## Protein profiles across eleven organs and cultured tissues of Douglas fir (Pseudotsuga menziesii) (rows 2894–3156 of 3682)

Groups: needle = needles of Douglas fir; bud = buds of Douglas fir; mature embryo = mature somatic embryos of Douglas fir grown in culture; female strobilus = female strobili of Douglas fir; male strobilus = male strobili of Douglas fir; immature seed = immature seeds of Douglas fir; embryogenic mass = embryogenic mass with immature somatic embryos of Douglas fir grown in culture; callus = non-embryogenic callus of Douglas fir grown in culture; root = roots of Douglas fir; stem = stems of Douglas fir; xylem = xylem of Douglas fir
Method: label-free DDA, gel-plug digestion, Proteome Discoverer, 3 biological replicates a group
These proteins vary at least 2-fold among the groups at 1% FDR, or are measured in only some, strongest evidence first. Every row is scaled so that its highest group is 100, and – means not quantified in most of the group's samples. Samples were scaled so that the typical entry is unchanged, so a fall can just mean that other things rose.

id,protein_name,needle,bud,mature embryo,female strobilus,male strobilus,immature seed,embryogenic mass,callus,root,stem,xylem
PSME_00015950-RA,serine/threonine-protein kinase 16,–,10,–,20,43,–,40,–,100,–,–
PSME_00033377-RA,tubulin-folding cofactor E,–,26,88,15,24,–,100,57,24,–,–
PSME_00013700-RA,probable receptor-like protein kinase At1g67000 isoform X2,100,–,–,–,–,–,–,10,17,15,–
PSME_00001427-RA,short-chain dehydrogenase/reductase family protein,–,11,10,–,–,–,11,12,10,–,100
PSME_00005503-RA,12-oxophytodienoate reductase 2-like isoform X1,30,–,–,–,–,–,–,–,31,18,100
PSME_00005053-RA,17.1 kDa class II heat shock protein,–,–,–,–,10,86,–,–,18,19,100
PSME_00027127-RA,RNA-binding protein 47-like,–,34,95,46,12,11,100,28,11,9,–
PSME_00004225-RA,probable pre-mRNA-splicing factor ATP-dependent RNA helicase,16,39,60,15,–,–,100,15,2,23,–
PSME_00006031-RA,"methylcrotonoyl-CoA carboxylase subunit alpha, mitochondrial-like",25,5,–,13,6,–,43,100,23,31,21
PSME_00052948-RA,"2-isopropylmalate synthase 2, chloroplastic",77,54,27,35,28,–,30,75,37,48,100
PSME_00034768-RA,alanine--tRNA ligase,82,100,79,88,68,57,97,65,50,55,12
PSME_00051380-RA,LOW QUALITY PROTEIN: U5 small nuclear ribonucleoprotein 200 kDa helicase-like,39,18,100,39,–,18,2,8,34,–,–
PSME_00012373-RA,putative methyltransferase DDB_G0268948,–,–,10,–,–,–,100,86,62,4,–
PSME_00031473-RA,clathrin interactor EPSIN 2 isoform X3,–,–,100,6,67,19,71,66,14,–,–
PSME_00007744-RA,probable inactive receptor kinase At5g10020,16,48,40,20,100,33,48,41,46,19,52
PSME_00039738-RA,cytochrome P450 CYP736A12-like,100,18,37,43,59,–,27,25,77,83,30
PSME_00050387-RA,60S acidic ribosomal protein P2A-like,–,100,92,39,32,–,22,8,–,–,–
PSME_00048518-RA,protein disulfide isomerase-like 1-6 isoform X7,–,26,30,28,–,–,–,–,–,–,100
PSME_00039022-RA,1-aminocyclopropane-1-carboxylate oxidase 3,–,69,80,24,38,–,–,14,100,–,74
PSME_00033524-RA,L-type lectin-domain containing receptor kinase IV.4-like,96,100,28,84,68,25,62,42,60,41,–
PSME_00030740-RA,D-isomer specific 2-hydroxyacid dehydrogenase family protein isoform 2,–,21,100,64,21,12,96,70,–,8,–
PSME_00042998-RA,ankyrin repeat and SAM domain-containing protein 6 isoform X1,44,100,52,61,44,–,16,43,40,64,–
PSME_00010289-RA,succinate dehydrogenase,63,47,40,33,64,36,35,94,100,71,71
PSME_00000044-RA,protein argonaute 1-like isoform X1,53,30,100,27,28,21,48,27,29,49,12
PSME_00041582-RA,protein FAM188A,14,52,68,68,72,45,38,59,53,38,100
PSME_00051561-RA,trehalose phosphate synthase,9,–,34,20,18,37,99,100,9,16,15
PSME_00034555-RA,U3 small nucleolar RNA-interacting protein 2-like,17,27,100,–,–,99,26,8,–,–,–
PSME_00039258-RA,expansin-like protein precursor,–,–,11,100,19,26,–,–,–,–,–
PSME_00005937-RA,calnexin homolog,47,68,72,68,68,23,100,73,41,36,34
PSME_00009281-RA,"protein translocase subunit SecA, chloroplastic",100,33,–,34,22,12,22,18,11,18,–
PSME_00041841-RA,"(R,S)-reticuline 7-O-methyltransferase-like",100,10,21,–,–,–,20,52,19,32,–
PSME_00014555-RA,transcription factor BTF3 homolog 4-like isoform X2,38,44,100,11,28,–,24,28,55,39,–
PSME_00001340-RA,succinate dehydrogenase,81,34,47,43,48,64,46,100,53,71,100
PSME_00022827-RA,"omega-amidase,chloroplastic-like isoform X1",62,45,61,34,50,36,41,96,37,58,100
PSME_00011412-RA,dentin sialophosphoprotein-like,–,15,100,–,–,–,49,–,–,14,–
PSME_00005983-RA,caleosin isoform X1,–,4,29,15,100,8,50,4,9,9,–
PSME_00009680-RA,"probable trans-2-enoyl-CoA reductase, mitochondrial",29,22,16,23,48,42,70,100,84,59,55
PSME_00032975-RA,"putative quinone-oxidoreductase homolog, chloroplastic",68,9,17,–,20,–,18,100,22,9,–
PSME_00032714-RA,Fatty acid amide hydrolase,50,11,32,11,–,42,28,100,12,22,–
PSME_00030823-RA,peptide-N4-(N-acetyl-beta-glucosaminyl)asparagine amidase A-like isoform X3,–,–,–,–,46,–,100,64,17,28,52
PSME_00047690-RA,ubiquitin-conjugating enzyme E2 variant 1C isoform X2,–,97,–,74,67,–,17,–,–,46,100
PSME_00002667-RA,FCH domain only protein 1-like,18,43,46,51,54,–,56,51,100,28,68
PSME_00000066-RA,"Glucose-6-phosphate isomerase, cytosolic 1",59,41,100,36,52,82,39,35,29,39,80
PSME_00008229-RA,chaperone protein dnaJ 15-like isoform X2,9,33,30,40,65,100,67,50,81,13,15
PSME_00048660-RA,12-oxophytodienoate reductase 7,–,–,12,–,100,–,11,–,–,–,–
PSME_00023234-RA,nuclear pore complex protein NUP98A,–,–,100,–,–,12,60,52,–,–,–
PSME_00020924-RA,probable cytosolic iron-sulfur protein assembly protein CIAO1 homolog isoform X2,22,59,86,75,59,–,100,80,84,27,80
PSME_00027180-RA,peptidyl-prolyl cis-trans isomerase FKBP53,14,100,64,30,27,–,40,–,–,–,12
PSME_00000529-RA,putative transcription elongation factor SPT5 homolog 1,100,13,100,19,30,–,62,13,–,–,58
PSME_00053438-RA,"threonine synthase, chloroplastic-like",76,89,70,63,100,88,46,28,58,43,51
PSME_00023010-RA,nuclear pore membrane glycoprotein 210,–,47,87,59,56,31,93,100,21,46,26
PSME_00016191-RA,sulfite reductase,45,37,60,37,28,83,59,100,61,46,50
PSME_00035616-RA,desumoylating isopeptidase 1-like,36,60,57,33,100,–,20,21,42,25,–
PSME_00038259-RA,SAM50-like protein SPAC17C9.06,90,72,48,45,100,28,59,69,37,67,41
PSME_00014934-RA,aspartic proteinase Asp1,24,10,59,–,3,–,3,100,–,–,–
PSME_00002297-RA,enolase 1-like,15,18,26,31,35,34,73,93,100,36,14
PSME_00001751-RA,UBP1-associated protein 2C-like,19,100,57,55,36,23,55,51,57,44,63
PSME_00051817-RA,expansin-A11-like,–,–,–,–,9,–,100,–,–,–,–
PSME_00020487-RA,"linoleate 9S-lipoxygenase 5, chloroplastic-like",–,–,–,9,–,–,–,100,–,–,–
PSME_00022293-RA,,–,–,100,–,–,21,36,80,34,25,–
PSME_00010622-RA,formin-like protein 20,48,65,47,59,63,33,37,30,53,49,100
PSME_00050248-RA,Sar1-family small GTPase,21,26,8,35,54,32,40,49,63,45,100
PSME_00038973-RA,"arogenate dehydratase/prephenate dehydratase 6, chloroplastic-like",100,51,62,54,49,54,37,74,53,30,18
PSME_00001707-RA,V-type proton ATPase subunit d2,–,–,–,7,–,–,100,48,–,–,–
PSME_00002286-RA,"tricyclene synthase EBOS, chloroplastic-like",–,–,8,100,–,–,–,–,–,–,–
PSME_00041836-RA,"electron transfer flavoprotein subunit beta, mitochondrial",–,–,21,–,–,–,32,100,13,–,–
PSME_00019345-RA,"LOW QUALITY PROTEIN: aconitate hydratase, cytoplasmic",42,35,96,34,35,51,64,100,55,50,72
PSME_00018263-RA,importin subunit alpha-1,40,93,59,80,76,45,52,35,100,47,36
PSME_00016393-RA,ribosome maturation protein SBDS,17,79,92,66,100,–,56,42,63,33,–
PSME_00018453-RA,flowering time control protein FCA-like isoform X5,62,–,100,–,–,56,47,–,9,18,–
PSME_00018543-RA,"2-isopropylmalate synthase 2, chloroplastic-like",87,60,37,43,32,–,36,100,45,58,64
PSME_00014230-RA,26S proteasome non-ATPase regulatory subunit 4 homolog,35,96,44,65,98,31,29,35,77,64,100
PSME_00055764-RA,probable splicing factor 3A subunit 1,–,11,–,–,–,–,100,–,–,13,–
PSME_00053281-RA,activator of 90 kDa heat shock protein ATPase homolog,25,58,63,46,27,32,49,44,41,29,100
PSME_00038222-RA,"serine/threonine-protein phosphatase 5, partial",48,100,21,60,66,50,34,23,68,50,33
PSME_00006448-RA,suppressor of mec-8 and unc-52 protein homolog 1-like,–,67,100,53,11,–,80,28,36,17,–
PSME_00017126-RA,polyadenylation and cleavage factor homolog 4,32,28,86,–,100,77,56,90,33,44,71
PSME_00039708-RA,,69,41,100,29,50,81,44,85,49,69,83
PSME_00000217-RA,rab family GTPase,–,–,–,25,26,–,27,100,47,11,29
PSME_00003888-RA,ER membrane protein complex subunit 1,–,25,75,56,–,100,79,17,13,40,–
PSME_00027089-RA,"dihydrolipoyllysine-residue succinyltransferase component of 2-oxoglutarate dehydrogenase complex 2, mitochondrial-like",82,34,28,32,42,34,32,78,61,85,100
PSME_00003126-RA,UDP-glucose:glycoprotein glucosyltransferase-like,14,30,58,49,13,–,100,11,41,54,–
PSME_00044715-RA,isoflavone reductase-like protein,–,14,–,3,6,–,–,–,100,–,–
PSME_00011671-RA,exportin-7 isoform X1,51,100,25,68,45,42,49,38,28,60,26
PSME_00034609-RA,Uncharacterized protein TCM_038232,–,32,31,66,–,–,45,14,61,100,26
PSME_00014493-RA,annexin D1-like,20,28,35,36,62,70,41,83,100,97,62
PSME_00029091-RA,signal recognition particle subunit SRP68,72,39,50,100,35,69,14,–,72,29,–
PSME_00050097-RA,mitogen-activated protein kinase homolog NTF6,68,12,92,–,–,17,48,100,8,–,–
PSME_00010464-RA,serine/arginine-rich-splicing factor SR34-like,–,13,100,11,27,21,30,20,18,–,–
PSME_00006668-RA,nuclear pore complex protein NUP155,18,72,87,59,27,19,100,80,57,64,16
PSME_00033974-RA,probable UDP-arabinose 4-epimerase 2 isoform X1,28,35,4,44,100,13,46,25,54,21,25
PSME_00010391-RA,Long-chain acyl-CoA synthetase 6,8,12,34,27,4,23,28,100,21,21,–
PSME_00034333-RA,leucine aminopeptidase 1-like,56,44,32,38,41,64,46,66,33,52,100
PSME_00020288-RA,"uridine kinase-like protein 1, chloroplastic",62,68,44,55,56,100,74,14,74,63,39
PSME_00003251-RA,large subunit GTPase 1 homolog,–,100,92,99,97,35,37,12,29,46,–
PSME_00017171-RA,NAD(P)-linked oxidoreductase superfamily protein,100,13,–,–,–,88,45,69,46,–,–
PSME_00001416-RA,sulfite oxidase-like isoform X2,100,53,65,75,76,58,27,91,79,40,13
PSME_00036951-RA,UBP1-associated protein 2A-like,21,100,51,53,42,28,53,54,48,44,27
PSME_00012859-RA,DEAD-box ATP-dependent RNA helicase 35,–,–,100,–,–,8,17,12,–,–,69
PSME_00040139-RA,SEC12-like protein 1,40,52,55,67,55,–,17,17,62,35,100
PSME_00053391-RA,Nitroreductase family protein isoform 1,46,5,100,11,–,26,10,22,–,44,–
PSME_00022434-RA,ubiquitin carboxyl-terminal hydrolase 14 isoform X2,59,82,97,79,100,49,56,61,23,80,41
PSME_00000474-RA,mitotic checkpoint protein BUB3.1,30,100,48,62,87,22,70,40,55,82,31
PSME_00019374-RA,vacuolar protein sorting-associated protein VTA1 homolog,15,22,47,21,100,11,32,24,32,34,83
PSME_00017532-RA,actin-related protein 5,–,38,100,–,20,–,61,19,–,12,–
PSME_00008210-RA,histone H2A.1,10,66,100,12,–,–,11,–,11,–,–
PSME_00010183-RA,Triosephosphate isomerase isoform 1,36,41,65,38,36,87,51,74,34,59,100
PSME_00014297-RA,topless-related protein 1 isoform X1,40,50,100,81,33,–,82,10,19,54,–
PSME_00039391-RA,lipase-like PAD4,90,32,–,100,–,–,10,98,25,44,–
PSME_00049901-RA,shikimate O-hydroxycinnamoyltransferase-like,–,100,–,32,–,–,–,–,–,10,–
PSME_00049299-RA,probable peroxidase 61,–,–,100,–,–,12,19,19,48,–,8
PSME_00010081-RA,tropinone reductase homolog,–,17,46,23,32,–,–,61,–,100,94
PSME_00055903-RA,serine/threonine-protein phosphatase 6 regulatory ankyrin repeat subunit B-like,25,29,30,13,13,100,25,9,19,–,–
PSME_00004251-RA,glycoside hydrolase family 18 protein,–,–,17,–,–,–,28,100,–,–,–
PSME_00023409-RA,"argininosuccinate synthase, chloroplastic-like",40,43,32,30,100,52,82,97,40,77,34
PSME_00042626-RA,"probable ribose-5-phosphate isomerase 3, chloroplastic",–,20,–,14,15,–,–,–,48,100,–
PSME_00002654-RA,probable inositol oxygenase,10,6,9,7,14,–,15,100,8,8,10
PSME_00004073-RA,Trypsin family protein,23,100,34,83,38,26,40,30,38,50,41
PSME_00022740-RA,ABC transporter E family member 2 isoform X1,35,79,68,100,53,82,94,73,39,41,–
PSME_00044122-RA,serine-threonine kinase receptor-associated protein-like,37,72,89,56,100,18,56,46,61,38,72
PSME_00031047-RA,embryo-specific protein,19,–,–,9,9,–,–,–,10,100,–
PSME_00015856-RA,probable histone H2A.2,–,–,100,–,–,–,–,8,–,–,–
PSME_00010708-RA,glutathione S-transferase F10-like,–,–,–,–,–,–,13,100,84,–,–
PSME_00007695-RA,"phospho-2-dehydro-3-deoxyheptonate aldolase 2, chloroplastic",–,13,–,–,100,–,–,38,22,–,–
PSME_00025367-RA,"succinate dehydrogenase subunit 5, mitochondrial",28,53,55,18,37,49,32,100,74,71,82
PSME_00005764-RA,"alpha,alpha-trehalose-phosphate synthase",–,–,12,24,–,15,49,100,–,–,–
PSME_00022759-RA,quinone oxidoreductase-like protein 2 homolog,26,25,10,59,50,29,45,97,100,30,33
PSME_00011041-RA,,–,76,20,100,17,–,32,–,42,21,–
PSME_00010258-RA,protein transport protein Sec24-like At3g07100,–,–,–,9,46,–,100,–,27,44,–
PSME_00002622-RA,dnaJ homolog subfamily B member 4-like,64,68,90,65,91,11,80,43,100,76,25
PSME_00044760-RA,protein LSM12 homolog A-like,10,15,20,17,30,–,100,29,65,3,–
PSME_00048855-RA,methyl-CpG-binding domain-containing protein 11-like,44,62,57,58,30,21,28,92,61,100,–
PSME_00044581-RA,"grpE protein homolog, mitochondrial-like isoform X2",44,78,62,32,100,24,75,45,51,37,38
PSME_00015963-RA,guanosine nucleotide diphosphate dissociation inhibitor 2,100,38,39,44,53,25,47,25,62,52,41
PSME_00010100-RA,probable receptor-like protein kinase At1g30570 isoform X1,–,10,17,–,16,–,100,–,17,–,–
PSME_00015693-RA,NADH dehydrogenase,100,47,35,37,58,25,56,95,96,92,72
PSME_00033648-RA,small nuclear ribonucleoprotein E isoform X1,64,100,76,58,97,21,69,44,59,44,76
PSME_00002059-RA,"cysteine desulfurase 1, mitochondrial",77,76,48,100,73,–,36,30,53,70,45
PSME_00004737-RA,"prohibitin-1, mitochondrial",38,16,15,29,41,13,100,66,17,40,29
PSME_00029503-RA,tRNA (cytosine(34)-C(5))-methyltransferase,24,100,56,73,32,25,50,24,24,40,–
PSME_00020940-RA,"small heat shock protein, chloroplastic",–,–,–,–,10,–,–,–,–,100,–
PSME_00002763-RA,ras-related protein Rab7-like,32,12,–,15,–,–,15,36,29,39,100
PSME_00002215-RA,clathrin light chain 2,14,52,50,56,100,48,52,57,95,40,11
PSME_00029685-RA,endoplasmic oxidoreductin-2-like isoform X1,18,50,31,59,100,–,52,–,52,22,61
PSME_00044099-RA,RNA-binding protein PNO1,–,100,32,54,–,16,19,–,9,19,–
PSME_00022751-RA,60S acidic ribosomal protein P2-like,18,100,36,44,40,40,26,31,32,13,18
PSME_00052810-RA,germin-like protein 8-14,100,8,–,–,–,–,–,–,–,–,–
PSME_00020353-RA,"30S ribosomal protein S9, chloroplastic-like",100,12,–,–,–,–,–,–,–,16,–
PSME_00012606-RA,NAP1-related protein 2-like,55,100,61,44,21,25,63,66,42,43,47
PSME_00007276-RA,"polyribonucleotide nucleotidyltransferase 2, mitochondrial",–,100,98,25,12,–,84,39,13,31,–
PSME_00010361-RA,"alpha-glucan water dikinase, chloroplastic-like",100,19,96,44,7,35,10,15,46,61,–
PSME_00017671-RA,tubulin beta-8 chain,–,81,100,11,48,14,27,17,14,–,–
PSME_00025694-RA,polygalacturonase,–,–,–,–,100,–,–,9,–,–,–
PSME_00016743-RA,"alpha-1,4 glucan phosphorylase L-2 isozyme, chloroplastic/amyloplastic",34,6,44,9,9,100,12,31,7,60,3
PSME_00045097-RA,"glucan endo-1,3-beta-glucosidase 3 isoform X2",29,23,20,–,56,100,16,77,9,38,–
PSME_00035587-RA,LOW QUALITY PROTEIN: nudix hydrolase 3,–,46,69,37,26,–,55,100,33,11,20
PSME_00023023-RA,"2,3-bisphosphoglycerate-independent phosphoglycerate mutase",61,71,50,61,68,33,34,59,68,44,100
PSME_00026146-RA,4-coumarate--CoA ligase-like 7,100,–,–,–,–,–,–,64,11,18,–
PSME_00002859-RA,"elongation factor Ts, mitochondrial",28,11,35,24,36,15,95,100,49,22,34
PSME_00033818-RA,monocopper oxidase-like protein SKU5,100,24,30,–,–,26,31,82,16,30,–
PSME_00034743-RA,"AP-4 complex subunit mu, partial",10,31,39,52,11,66,100,34,35,22,50
PSME_00030931-RA,putative 12-oxophytodienoate reductase 11,–,–,–,–,–,–,12,11,100,–,–
PSME_00018133-RA,phosphatidate phosphatase LPIN2-like,–,21,43,16,56,–,100,44,16,–,–
PSME_00006320-RA,"glutathione reductase, cytosolic",100,42,32,53,57,36,32,57,66,60,56
PSME_00039522-RA,phytochrome A-associated F-box protein,–,–,–,12,–,–,24,17,–,37,100
PSME_00047735-RA,"ribulose bisphosphate carboxylase/oxygenase activase, chloroplastic isoform X1",100,–,–,–,–,–,9,–,–,–,–
PSME_00024151-RA,"malate dehydrogenase, glyoxysomal-like isoform X1",75,42,76,51,100,77,33,63,37,45,64
PSME_00056585-RA,probable indole-3-acetic acid-amido synthetase GH3.5,35,16,17,–,28,–,62,100,21,13,–
PSME_00044995-RA,activator of 90 kDa heat shock protein ATPase homolog,41,30,88,45,25,67,100,40,63,23,21
PSME_00017098-RA,nucleoside diphosphate kinase 1,34,69,32,52,53,38,53,54,58,53,100
PSME_00020557-RA,sucrase-related family protein,40,51,26,61,89,54,59,34,88,38,100
PSME_00027808-RA,"3-dehydroquinate synthase, chloroplastic-like",100,19,32,24,11,–,28,58,28,12,–
PSME_00028297-RA,vacuolar protein sorting-associated protein 26B,–,27,69,43,41,72,100,46,32,32,15
PSME_00003876-RA,spermidine synthase 1,–,86,44,69,100,–,60,35,18,41,88
PSME_00013306-RA,"translation initiation factor IF-2, chloroplastic isoform X1",100,35,53,23,44,28,18,68,16,24,12
PSME_00023803-RA,acetyl-CoA carboxylase 1-like,–,26,18,100,–,–,17,–,29,–,–
PSME_00020014-RA,vacuolar protein sorting-associated protein 20 homolog 2-like,–,–,13,–,27,–,44,57,100,13,16
PSME_00044018-RA,RNA and export factor-binding protein 2,–,87,6,100,24,–,14,11,11,27,–
PSME_00018127-RA,"4-hydroxy-tetrahydrodipicolinate synthase, chloroplastic-like",68,100,76,89,48,47,76,57,30,31,30
PSME_00007605-RA,,51,24,15,41,25,29,75,53,100,29,9
PSME_00010917-RA,"soluble starch synthase 1, chloroplastic/amyloplastic",–,–,100,30,63,–,31,–,–,14,–
PSME_00008711-RA,proteasome subunit alpha type-2-B,38,57,43,38,42,37,33,43,43,43,100
PSME_00024470-RA,ubiquitin domain-containing protein DSK2a-like,84,76,100,21,83,42,63,53,93,58,27
PSME_00026767-RA,glutamine synthetase cytosolic isozyme 1,77,52,53,33,43,35,60,72,82,55,100
PSME_00046562-RA,5-oxoprolinase,73,26,100,29,34,61,60,95,22,68,23
PSME_00005538-RA,histone H2AX-like,40,–,100,–,–,–,12,31,–,–,–
PSME_00028783-RA,U4/U6 small nuclear ribonucleoprotein Prp31,37,95,57,41,67,26,68,69,76,27,100
PSME_00052581-RA,TOM1-like protein 2,100,25,39,6,35,24,13,15,9,34,84
PSME_00018818-RA,7-deoxyloganetin glucosyltransferase,82,11,–,–,13,–,–,100,35,35,–
PSME_00008417-RA,histidine--tRNA ligase,–,41,50,73,20,100,76,–,22,–,–
PSME_00042136-RA,proteasome subunit beta type-4-like,32,36,54,27,26,100,53,91,52,36,26
PSME_00037989-RA,serine/threonine-protein kinase SRK2E isoform X2,30,38,59,77,65,100,70,33,69,69,69
PSME_00011285-RA,LOW QUALITY PROTEIN: elongation factor Tu GTP-binding domain-containing protein 1,–,100,–,93,25,–,66,13,13,15,–
PSME_00011878-RA,"short-chain dehydrogenase TIC 32, chloroplastic",35,11,42,34,100,9,61,–,–,–,–
PSME_00007768-RA,Alpha/beta-Hydrolases superfamily protein,–,–,–,–,29,–,–,8,100,–,–
PSME_00008961-RA,protein phosphatase 2A catalytic subunit,–,–,49,17,–,–,59,100,19,–,–
PSME_00041823-RA,monodehydroascorbate reductase,–,14,–,100,27,–,72,12,–,–,–
PSME_00001596-RA,"PERQ amino acid-rich with GYF domain-containing protein 2, putative isoform 1",–,42,100,33,42,–,77,12,–,24,–
PSME_00053522-RA,60S ribosomal protein L35-like,10,42,98,–,–,100,100,–,–,–,–
PSME_00010995-RA,"putative 3,4-dihydroxy-2-butanone kinase isoform X1",–,–,11,13,21,–,22,19,–,–,100
PSME_00019896-RA,tRNA (guanine-N(7)-)-methyltransferase,–,100,60,71,43,–,–,39,15,–,–
PSME_00037039-RA,"zinc finger protein, putative",–,48,20,61,100,30,26,–,41,–,–
PSME_00010735-RA,ATP-dependent RNA helicase DBP2-like,37,71,100,56,82,34,55,75,68,54,72
PSME_00053272-RA,DNA-binding family protein,–,65,35,41,51,38,100,55,35,26,77
PSME_00005486-RA,E3 UFM1-protein ligase 1 homolog isoform X2,68,90,100,63,81,100,38,–,39,9,–
PSME_00042388-RA,mitochondrial uncoupling protein 1-like,100,23,20,35,54,38,78,52,49,32,17
PSME_00035682-RA,cysteine-rich repeat secretory protein 15-like isoform X1,–,–,–,–,–,–,6,100,–,–,–
PSME_00013780-RA,pto-interacting protein 1,41,12,25,31,21,–,19,23,40,32,100
PSME_00006462-RA,nucleolar and coiled-body phosphoprotein 1-like,–,34,100,36,7,14,37,8,–,–,–
PSME_00006010-RA,vestitone reductase isoform X5,27,–,–,–,–,–,–,–,–,20,100
PSME_00030178-RA,uridine-cytidine kinase C,–,42,15,–,100,–,52,21,51,19,–
PSME_00044482-RA,Uncharacterized protein isoform 1,–,18,53,48,26,–,100,78,52,49,–
PSME_00014221-RA,"lactoylglutathione lyase, putative",100,–,7,–,–,–,–,–,–,29,17
PSME_00018930-RA,mitochondrial Rho GTPase 1-like isoform X1,61,91,90,100,64,81,67,51,42,66,24
PSME_00026005-RA,ATP-dependent 6-phosphofructokinase 3-like,50,62,100,66,58,32,27,65,88,45,75
PSME_00011257-RA,actin-like isoform X1,–,–,–,–,12,–,–,–,100,–,–
PSME_00015867-RA,serine/arginine-rich-splicing factor SR34,–,26,95,9,35,–,100,14,8,–,–
PSME_00006091-RA,THUMP domain-containing protein 1 homolog,45,100,81,42,52,24,49,40,46,26,–
PSME_00032204-RA,"serine hydroxymethyltransferase 3, chloroplastic-like",43,37,100,8,48,18,46,33,27,–,28
PSME_00053816-RA,"Nucleic acid-binding, OB-fold-like protein",31,49,12,53,22,–,100,64,50,31,29
PSME_00012477-RA,dihydroflavonol-4-reductase,–,–,9,–,100,–,6,22,–,–,20
PSME_00001106-RA,subtilisin-like protease,–,61,26,100,–,–,–,15,60,72,–
PSME_00008309-RA,"fk506 binding protein, putative",14,65,99,84,68,–,45,30,71,39,100
PSME_00052990-RA,mitochondrial import receptor subunit TOM20-like,70,97,66,53,100,27,64,40,52,61,39
PSME_00016123-RA,IAA-amino acid hydrolase ILR1-like 6,14,17,34,19,29,–,18,100,37,–,35
PSME_00018706-RA,IST1-like protein,–,11,40,–,68,–,11,18,19,13,100
PSME_00022622-RA,probable xyloglucan endotransglucosylase/hydrolase,–,32,14,24,–,–,19,100,26,–,–
PSME_00025221-RA,vesicle-associated protein 1-2,–,98,59,81,100,55,32,57,57,51,97
PSME_00052770-RA,cysteine-rich receptor-like protein kinase 10,69,48,–,42,34,50,15,52,–,100,31
PSME_00034246-RA,"phosphoglucan phosphatase LSF1, chloroplastic",–,20,100,26,13,75,89,89,20,65,78
PSME_00008156-RA,Long chain acyl-CoA synthetase 7,–,14,–,40,77,–,85,100,–,–,–
PSME_00028970-RA,peroxisomal (S)-2-hydroxy-acid oxidase GLO4-like,28,22,52,25,38,100,41,65,15,19,–
PSME_00023019-RA,uninformative,–,100,36,83,35,–,78,27,40,41,–
PSME_00013514-RA,zeatin O-glucosyltransferase-like,–,70,36,83,100,18,19,14,47,25,–
PSME_00042786-RA,protein CLP1 homolog,22,36,17,39,49,77,26,18,33,42,100
PSME_00024969-RA,FRIGIDA-like protein 3,25,26,100,12,26,10,36,9,7,16,28
PSME_00019347-RA,"nucleolar phosphoprotein, putative",–,31,100,28,22,–,42,44,15,10,–
PSME_00050456-RA,"single-stranded DNA-binding protein, mitochondrial",29,100,58,35,40,25,98,67,34,42,97
PSME_00013241-RA,ATP-dependent 6-phosphofructokinase 3-like,35,44,71,44,36,20,35,100,45,59,81
PSME_00020082-RA,protein MTL1-like,–,100,–,73,–,–,28,–,79,19,26
PSME_00013478-RA,SEC12-like protein 2,21,76,46,79,100,–,35,24,47,58,63
PSME_00003670-RA,galactose oxidase,–,13,15,–,38,–,–,100,9,–,–
PSME_00016801-RA,mitochondrial dicarboxylate/tricarboxylate transporter DTC,100,50,65,46,54,27,37,39,60,36,30
PSME_00044181-RA,nitrilase-like protein 2,81,69,70,82,100,26,50,80,91,50,20
PSME_00016677-RA,"Eukaryotic translation initiation factor-related, putative isoform 3",32,98,12,100,43,46,7,–,77,27,–
PSME_00028863-RA,major allergen Pru ar 1,–,–,18,–,–,–,57,69,100,–,28
PSME_00023917-RA,peroxidase 12-like,–,–,–,–,–,–,14,100,30,–,–
PSME_00020289-RA,"uridine kinase-like protein 1, chloroplastic isoform X2",21,39,20,44,39,100,53,47,64,18,–
PSME_00045437-RA,tubulin alpha-3 chain,15,79,72,53,40,34,64,58,100,40,41
PSME_00010872-RA,protease Do-like 9,22,15,99,71,9,61,100,24,12,32,–
PSME_00036125-RA,elongation factor 1-delta-like,33,45,31,43,50,100,61,51,70,44,50
PSME_00006290-RA,Serine/threonine-protein kinase,–,–,100,–,22,–,19,13,–,–,–
PSME_00055258-RA,"kinesin light chain, putative",–,48,14,55,81,–,86,42,100,24,12
PSME_00033304-RA,60S ribosomal protein L35-like,34,98,21,88,21,33,100,–,47,22,–
PSME_00047660-RA,hyoscyamine 6-dioxygenase-like,–,24,–,4,57,–,39,100,55,14,–
PSME_00036143-RA,eukaryotic translation initiation factor 2 subunit 3-like,46,49,100,16,41,99,58,68,33,11,–
PSME_00042207-RA,uncharacterized acetyltransferase At3g50280,30,46,–,30,30,–,19,27,100,99,87
PSME_00009413-RA,ran-binding protein 1 homolog b,30,54,36,54,67,70,47,68,100,43,75
PSME_00024122-RA,non-specific lipid-transfer protein 3-like,–,24,100,17,–,–,–,–,–,–,–
PSME_00009478-RA,"mannan endo-1,4-beta-mannosidase 6",–,–,–,–,25,63,–,100,8,–,–
PSME_00004269-RA,importin-9,–,–,9,–,–,–,100,77,75,–,–
PSME_00048577-RA,"Xyloglucan endotransglucosylase/hydrolase protein A precursor, putative",–,–,–,50,100,–,12,20,84,16,45
PSME_00029755-RA,LOW QUALITY PROTEIN: AMP deaminase,–,–,100,–,–,22,22,7,22,–,–